Proteome of human MCF-7 and tamoxifen-resistant MCF-7 mammospheres with or without adiponectin pretreatment (rows 1–127 of 1019)

Parental MCF-7 cells and a tamoxifen-resistant MCF-7 derivative were grown in adherent culture, either untreated or exposed to 5 µg/ml globular adiponectin for 48 h. They were then grown as floating mammospheres, an assay that enriches for stem-like cancer cells, and secondary-generation spheres were collected for whole-cell proteomics. MCF-7 is an estrogen receptor-positive breast cancer line. Adiponectin is an adipocyte hormone whose levels fall in obesity, and the resistant line was derived by long-term culture in 4-hydroxytamoxifen.

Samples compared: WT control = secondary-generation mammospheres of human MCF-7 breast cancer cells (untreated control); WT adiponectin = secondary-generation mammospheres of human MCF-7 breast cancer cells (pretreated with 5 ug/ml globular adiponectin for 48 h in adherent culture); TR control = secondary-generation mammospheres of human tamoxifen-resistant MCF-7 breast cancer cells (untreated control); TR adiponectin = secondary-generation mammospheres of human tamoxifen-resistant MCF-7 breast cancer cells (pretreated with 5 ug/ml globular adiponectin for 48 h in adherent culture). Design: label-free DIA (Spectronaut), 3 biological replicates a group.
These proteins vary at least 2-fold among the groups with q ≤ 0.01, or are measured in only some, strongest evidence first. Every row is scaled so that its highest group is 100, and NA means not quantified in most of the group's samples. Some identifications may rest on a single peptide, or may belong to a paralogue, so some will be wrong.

- PLS3 – Plastin-3 | WT control = 2, WT adiponectin = 2, TR control = 100, TR adiponectin = 100
- PSAT1 – Phosphoserine aminotransferase | WT control = 100, WT adiponectin = 94, TR control = 3, TR adiponectin = 3
- ABCB6 – ATP-binding cassette sub-family B member 6 | WT control = 100, WT adiponectin = 94, TR control = 3, TR adiponectin = 4
- NME3 – Nucleoside diphosphate kinase 3 | WT control = 94, WT adiponectin = 100, TR control = 2, TR adiponectin = 3
- CRABP1 – Cellular retinoic acid-binding protein 1 | WT control = 3, WT adiponectin = 4, TR control = 98, TR adiponectin = 100
- MYH9 – Myosin-9 | WT control = 97, WT adiponectin = 100, TR control = 8, TR adiponectin = 8
- EMC10 – ER membrane protein complex subunit 10 | WT control = <1, WT adiponectin = 4, TR control = 96, TR adiponectin = 100
- SCIN – Scinderin | WT control = 4, WT adiponectin = 3, TR control = 100, TR adiponectin = 68
- CPS1 – Carbamoyl-phosphate synthase [ammonia], mitochondrial | WT control = 90, WT adiponectin = 100, TR control = 4, TR adiponectin = 4
- CYBA – Cytochrome b-245 light chain | WT control = 100, WT adiponectin = 92, TR control = 4, TR adiponectin = 4
- CAMK2D – Calcium/calmodulin-dependent protein kinase type II subunit delta | WT control = 3, WT adiponectin = 1, TR control = 93, TR adiponectin = 100
- ABCD1 – ATP-binding cassette sub-family D member 1 | WT control = 90, WT adiponectin = 100, TR control = 5, TR adiponectin = 5
- NCAM2 – Neural cell adhesion molecule 2 | WT control = 5, WT adiponectin = 6, TR control = 87, TR adiponectin = 100
- MARCKS – Myristoylated alanine-rich C-kinase substrate | WT control = 100, WT adiponectin = 94, TR control = 10, TR adiponectin = 9
- SLC6A8 – Sodium- and chloride-dependent creatine transporter 1 | WT control = 98, WT adiponectin = 100, TR control = 2, TR adiponectin = 6
- ASB9 – Ankyrin repeat and SOCS box protein 9 | WT control = 2, WT adiponectin = 5, TR control = 82, TR adiponectin = 100
- ACACB – Acetyl-CoA carboxylase 2 | WT control = 89, WT adiponectin = 100, TR control = 7, TR adiponectin = 8
- MGP – Matrix Gla protein | WT control = 12, WT adiponectin = 7, TR control = 100, TR adiponectin = 87
- BDH2 – Dehydrogenase/reductase SDR family member 6 | WT control = 87, WT adiponectin = 100, TR control = 5, TR adiponectin = 3
- UGT2B15 – UDP-glucuronosyltransferase 2B15 | WT control = 75, WT adiponectin = 100, TR control = 2, TR adiponectin = 4
- MVP – Major vault protein | WT control = 93, WT adiponectin = 100, TR control = 8, TR adiponectin = 7
- GREB1 – Protein GREB1 | WT control = 100, WT adiponectin = 96, TR control = 8, TR adiponectin = 8
- FBXO2 – F-box only protein 2 | WT control = 99, WT adiponectin = 100, TR control = 6, TR adiponectin = 4
- PADI2 – Protein-arginine deiminase type-2 | WT control = 9, WT adiponectin = 8, TR control = 94, TR adiponectin = 100
- FADS2 – Acyl-CoA 6-desaturase | WT control = 100, WT adiponectin = 81, TR control = 6, TR adiponectin = 4
- HSD17B8 – (3R)-3-hydroxyacyl-CoA dehydrogenase | WT control = 93, WT adiponectin = 100, TR control = 7, TR adiponectin = 5
- PADI1 – Protein-arginine deiminase type-1 | WT control = 8, WT adiponectin = 7, TR control = 91, TR adiponectin = 100
- CYBRD1 – Plasma membrane ascorbate-dependent reductase CYBRD1 | WT control = 3, WT adiponectin = 3, TR control = 89, TR adiponectin = 100
- PLEKHS1 – Pleckstrin homology domain-containing family S member 1 | WT control = 6, WT adiponectin = 6, TR control = 100, TR adiponectin = 54
- FABP5 – Fatty acid-binding protein 5 | WT control = 6, WT adiponectin = 2, TR control = 100, TR adiponectin = 90
- ARHGEF33 – Rho guanine nucleotide exchange factor 33 | WT control = 100, WT adiponectin = 74, TR control = 2, TR adiponectin = 3
- MUC5B – Mucin-5B | WT control = 100, WT adiponectin = 82, TR control = 14, TR adiponectin = 13
- NFATC2 – Nuclear factor of activated T-cells, cytoplasmic 2 | WT control = 99, WT adiponectin = 100, TR control = 9, TR adiponectin = 7
- AGR3 – Anterior gradient protein 3 | WT control = 100, WT adiponectin = 86, TR control = 14, TR adiponectin = 5
- DPP7 – Dipeptidyl peptidase 2 | WT control = 93, WT adiponectin = 100, TR control = 16, TR adiponectin = 15
- ADD3 – Gamma-adducin | WT control = 100, WT adiponectin = 82, TR control = 8, TR adiponectin = 9
- TMEM230 – Transmembrane protein 230 | WT control = 47, WT adiponectin = 1, TR control = 100, TR adiponectin = 80
- ADIRF – Adipogenesis regulatory factor | WT control = 96, WT adiponectin = 100, TR control = 16, TR adiponectin = 17
- LCP1 – Plastin-2 | WT control = 8, WT adiponectin = 10, TR control = 100, TR adiponectin = 91
- VGF – Neurosecretory protein VGF | WT control = 21, WT adiponectin = 17, TR control = 100, TR adiponectin = 99
- LGALS3BP – Galectin-3-binding protein | WT control = 100, WT adiponectin = 93, TR control = 8, TR adiponectin = 9
- LDAF1 – Lipid droplet assembly factor 1 | WT control = 63, WT adiponectin = 100, TR control = 3, TR adiponectin = 3
- MAPT – Microtubule-associated protein | WT control = 75, WT adiponectin = 100, TR control = 10, TR adiponectin = 8
- LGALS1 – Galectin-1 | WT control = 100, WT adiponectin = 95, TR control = 20, TR adiponectin = 18
- TYMS – Thymidylate synthase | WT control = 16, WT adiponectin = 14, TR control = 100, TR adiponectin = 99
- ZC3HAV1L – Zinc finger CCCH-type antiviral protein 1-like | WT control = 7, WT adiponectin = 10, TR control = 95, TR adiponectin = 100
- OXCT1 – Succinyl-CoA:3-ketoacid coenzyme A transferase 1, mitochondrial | WT control = 8, WT adiponectin = 11, TR control = 100, TR adiponectin = 96
- SPRY4 – Protein sprouty homolog 4 | WT control = 2, WT adiponectin = 14, TR control = 100, TR adiponectin = 93
- KRTCAP3 – Keratinocyte-associated protein 3 | WT control = 100, WT adiponectin = 85, TR control = 15, TR adiponectin = 5
- FAM50A – Protein FAM50A | WT control = 95, WT adiponectin = 100, TR control = 8, TR adiponectin = 8
- ELMO3 – Engulfment and cell motility protein 3 | WT control = 97, WT adiponectin = 100, TR control = 11, TR adiponectin = 8
- ENTPD2 – Ectonucleoside triphosphate diphosphohydrolase 2 | WT control = 100, WT adiponectin = 88, TR control = 19, TR adiponectin = 17
- LRP10 – Low-density lipoprotein receptor-related protein 10 | WT control = 5, WT adiponectin = 2, TR control = 100, TR adiponectin = 85
- ADA – Adenosine deaminase | WT control = 7, WT adiponectin = 5, TR control = 100, TR adiponectin = 74
- CBFB – Core-binding factor subunit beta | WT control = 6, WT adiponectin = 13, TR control = 87, TR adiponectin = 100
- SULF2 – Extracellular sulfatase Sulf-2 | WT control = 10, WT adiponectin = 15, TR control = 100, TR adiponectin = 76
- GPC4 – Glypican-4 | WT control = 15, WT adiponectin = 12, TR control = 100, TR adiponectin = 93
- PKIB – cAMP-dependent protein kinase inhibitor beta | WT control = 100, WT adiponectin = 88, TR control = 12, TR adiponectin = 12
- TPK1 – Thiamine pyrophosphokinase 1 | WT control = 7, WT adiponectin = 45, TR control = 83, TR adiponectin = 100
- SAT2 – Thialysine N-epsilon-acetyltransferase | WT control = 100, WT adiponectin = 78, TR control = 6, TR adiponectin = 3
- GPRC5A – Retinoic acid-induced protein 3 | WT control = 10, WT adiponectin = 2, TR control = 100, TR adiponectin = 77
- STK26 – Serine/threonine-protein kinase 26 | WT control = 19, WT adiponectin = 17, TR control = 100, TR adiponectin = 95
- H4C1 – Histone H4 | WT control = 100, WT adiponectin = 73, TR control = 25, TR adiponectin = 21
- CELSR2 – Cadherin EGF LAG seven-pass G-type receptor 2 | WT control = 100, WT adiponectin = 85, TR control = 29, TR adiponectin = 22
- EDARADD – Ectodysplasin-A receptor-associated adapter protein | WT control = 6, WT adiponectin = 7, TR control = 100, TR adiponectin = 99
- IDUA – Alpha-L-iduronidase | WT control = 89, WT adiponectin = 100, TR control = 10, TR adiponectin = 8
- ENTPD8 – Ectonucleoside triphosphate diphosphohydrolase 8 | WT control = 100, WT adiponectin = 75, TR control = 11, TR adiponectin = 11
- GSTM3 – Glutathione S-transferase Mu 3 | WT control = 100, WT adiponectin = 98, TR control = 23, TR adiponectin = 23
- NIBAN1 – Protein Niban 1 | WT control = 18, WT adiponectin = 18, TR control = 100, TR adiponectin = 97
- VN1R5 – Vomeronasal type-1 receptor 5 | WT control = 100, WT adiponectin = 73, TR control = 1, TR adiponectin = 3
- MLLT11 – Protein AF1q | WT control = 3, WT adiponectin = 5, TR control = 100, TR adiponectin = 64
- TMEM164 – Transmembrane protein 164 | WT control = 15, WT adiponectin = 14, TR control = 93, TR adiponectin = 100
- USP19 – Ubiquitin carboxyl-terminal hydrolase 19 | WT control = 100, WT adiponectin = 94, TR control = 4, TR adiponectin = 9
- PPP1R9A – Neurabin-1 | WT control = 95, WT adiponectin = 100, TR control = 9, TR adiponectin = 15
- FOLH1 – Glutamate carboxypeptidase 2 | WT control = 6, WT adiponectin = 13, TR control = 85, TR adiponectin = 100
- HSD17B11 – Estradiol 17-beta-dehydrogenase 11 | WT control = 8, WT adiponectin = 7, TR control = 90, TR adiponectin = 100
- G6PD – Glucose-6-phosphate 1-dehydrogenase | WT control = 100, WT adiponectin = 95, TR control = 24, TR adiponectin = 24
- SLC7A5 – Large neutral amino acids transporter small subunit 1 | WT control = 100, WT adiponectin = 86, TR control = 16, TR adiponectin = 18
- MAOA – Amine oxidase [flavin-containing] A | WT control = 9, WT adiponectin = 15, TR control = 100, TR adiponectin = 92
- FAM114A1 – Protein NOXP20 | WT control = 100, WT adiponectin = 95, TR control = 25, TR adiponectin = 24
- UBL3 – Ubiquitin-like protein 3 | WT control = 15, WT adiponectin = 17, TR control = 91, TR adiponectin = 100
- GNE – Bifunctional UDP-N-acetylglucosamine 2-epimerase/N-acetylmannosamine kinase | WT control = 5, WT adiponectin = 13, TR control = 76, TR adiponectin = 100
- ARHGEF6 – Rho guanine nucleotide exchange factor 6 | WT control = 15, WT adiponectin = 14, TR control = 100, TR adiponectin = 77
- UGT2B17 – UDP-glucuronosyltransferase 2B17 | WT control = 100, WT adiponectin = 87, TR control = 11, TR adiponectin = 8
- RFLNA – Refilin-A | WT control = 69, WT adiponectin = 100, TR control = 7, TR adiponectin = 12
- TSPYL5 – Testis-specific Y-encoded-like protein 5 | WT control = 95, WT adiponectin = 100, TR control = 18, TR adiponectin = 20
- DEGS1 – Sphingolipid delta(4)-desaturase DES1 | WT control = 18, WT adiponectin = 15, TR control = 93, TR adiponectin = 100
- TRIP6 – Thyroid receptor-interacting protein 6 | WT control = 100, WT adiponectin = 98, TR control = 17, TR adiponectin = 18
- ALG12 – Dol-P-Man:Man(7)GlcNAc(2)-PP-Dol alpha-1,6-mannosyltransferase | WT control = 100, WT adiponectin = 100, TR control = 73, TR adiponectin = 3
- CLIC3 – Chloride intracellular channel protein 3 | WT control = 100, WT adiponectin = 96, TR control = 26, TR adiponectin = 27
- UAP1L1 – UDP-N-acetylhexosamine pyrophosphorylase-like protein 1 | WT control = 100, WT adiponectin = 98, TR control = 25, TR adiponectin = 25
- ZNF98 – Zinc finger protein 98 | WT control = 100, WT adiponectin = 92, TR control = 20, TR adiponectin = 8
- FKRP – Ribitol 5-phosphate transferase FKRP | WT control = 21, WT adiponectin = 17, TR control = 96, TR adiponectin = 100
- SLC7A2 – Cationic amino acid transporter 2 | WT control = 100, WT adiponectin = 83, TR control = 26, TR adiponectin = 23
- ZNF185 – Zinc finger protein 185 | WT control = 95, WT adiponectin = 100, TR control = 11, TR adiponectin = 5
- PLBD1 – Phospholipase B-like 1 | WT control = 21, WT adiponectin = 24, TR control = 87, TR adiponectin = 100
- CRACR2B – EF-hand calcium-binding domain-containing protein 4A | WT control = 98, WT adiponectin = 100, TR control = 10, TR adiponectin = 19
- PPP1R3D – Protein phosphatase 1 regulatory subunit 3D | WT control = 99, WT adiponectin = 100, TR control = 28, TR adiponectin = 30
- AP1S2 – AP complex subunit sigma | WT control = 7, WT adiponectin = 19, TR control = 97, TR adiponectin = 100
- IGFBP5 – Insulin-like growth factor-binding protein 5 | WT control = 90, WT adiponectin = 100, TR control = 13, TR adiponectin = 14
- NUDT14 – Uridine diphosphate glucose pyrophosphatase NUDT14 | WT control = 100, WT adiponectin = 95, TR control = 24, TR adiponectin = 24
- CARMIL2 – Capping protein, Arp2/3 and myosin-I linker protein 2 | WT control = 8, WT adiponectin = 4, TR control = 100, TR adiponectin = 89
- TUSC3 – Dolichyl-diphosphooligosaccharide--protein glycosyltransferase subunit TUSC3 | WT control = 16, WT adiponectin = 16, TR control = 100, TR adiponectin = 84
- PPP3R1 – Calcineurin subunit B type 1 | WT control = 14, WT adiponectin = 10, TR control = 100, TR adiponectin = 87
- MOSPD3 – Motile sperm domain-containing protein 3 | WT control = 100, WT adiponectin = 99, TR control = 7, TR adiponectin = 17
- PET100 – Protein PET100 homolog, mitochondrial | WT control = 33, WT adiponectin = 3, TR control = 85, TR adiponectin = 100
- ATP6V0A4 – V-type proton ATPase 116 kDa subunit a 4 | WT control = 7, WT adiponectin = 9, TR control = 57, TR adiponectin = 100
- TTC39A – Tetratricopeptide repeat protein 39A | WT control = 94, WT adiponectin = 100, TR control = 27, TR adiponectin = 21
- PCP4 – Calmodulin regulator protein PCP4 | WT control = 100, WT adiponectin = 94, TR control = 17, TR adiponectin = 16
- TIMM13 – Mitochondrial import inner membrane translocase subunit Tim13 | WT control = 17, WT adiponectin = 23, TR control = 100, TR adiponectin = 84
- CCDC91 – Coiled-coil domain-containing protein 91 | WT control = 92, WT adiponectin = 100, TR control = 20, TR adiponectin = 9
- ATP2A3 – Sarcoplasmic/endoplasmic reticulum calcium ATPase 3 | WT control = 95, WT adiponectin = 100, TR control = 30, TR adiponectin = 30
- GALNS – N-acetylgalactosamine-6-sulfatase | WT control = 100, WT adiponectin = 98, TR control = 25, TR adiponectin = 28
- GGT7 – Glutathione hydrolase 7 | WT control = 96, WT adiponectin = 100, TR control = 19, TR adiponectin = 16
- SESN3 – Sestrin-3 | WT control = 95, WT adiponectin = 100, TR control = 8, TR adiponectin = 3
- SOAT1 – Sterol O-acyltransferase 1 | WT control = 20, WT adiponectin = 14, TR control = 86, TR adiponectin = 100
- LRP2 – Low-density lipoprotein receptor-related protein 2 | WT control = 13, WT adiponectin = 16, TR control = 100, TR adiponectin = 96
- MDK – Midkine | WT control = 100, WT adiponectin = 87, TR control = 23, TR adiponectin = 19
- PRTFDC1 – Phosphoribosyltransferase domain-containing protein 1 | WT control = 100, WT adiponectin = 99, TR control = 10, TR adiponectin = 10
- TMEM109 – Voltage-gated monoatomic cation channel TMEM109 | WT control = 23, WT adiponectin = 19, TR control = 100, TR adiponectin = 94
- PTGR3 – Prostaglandin reductase 3 | WT control = 26, WT adiponectin = 24, TR control = 100, TR adiponectin = 93
- C1GALT1C1 – C1GALT1-specific chaperone 1 | WT control = 10, WT adiponectin = 18, TR control = 82, TR adiponectin = 100
- ENPP1 – Ectonucleotide pyrophosphatase/phosphodiesterase family member 1 | WT control = 18, WT adiponectin = 17, TR control = 100, TR adiponectin = 83
- LXN – Latexin | WT control = 27, WT adiponectin = 26, TR control = 90, TR adiponectin = 100
- HNMT – Histamine N-methyltransferase | WT control = 21, WT adiponectin = 17, TR control = 100, TR adiponectin = 91
- NPEPL1 – Probable aminopeptidase NPEPL1 | WT control = 91, WT adiponectin = 100, TR control = 28, TR adiponectin = 25
- ITGB6 – Integrin beta-6 | WT control = 11, WT adiponectin = 10, TR control = 100, TR adiponectin = 95

Most of the strongest differences separate the two cell lines, with treated and untreated samples of the same line at similar levels. GREB1, a classic estrogen-induced gene, is much lower in the tamoxifen-resistant spheres, which fits altered estrogen receptor signalling in that line. The resistant cells were kept under chronic tamoxifen, so differences between lines reflect both the drug and the long selection that produced them.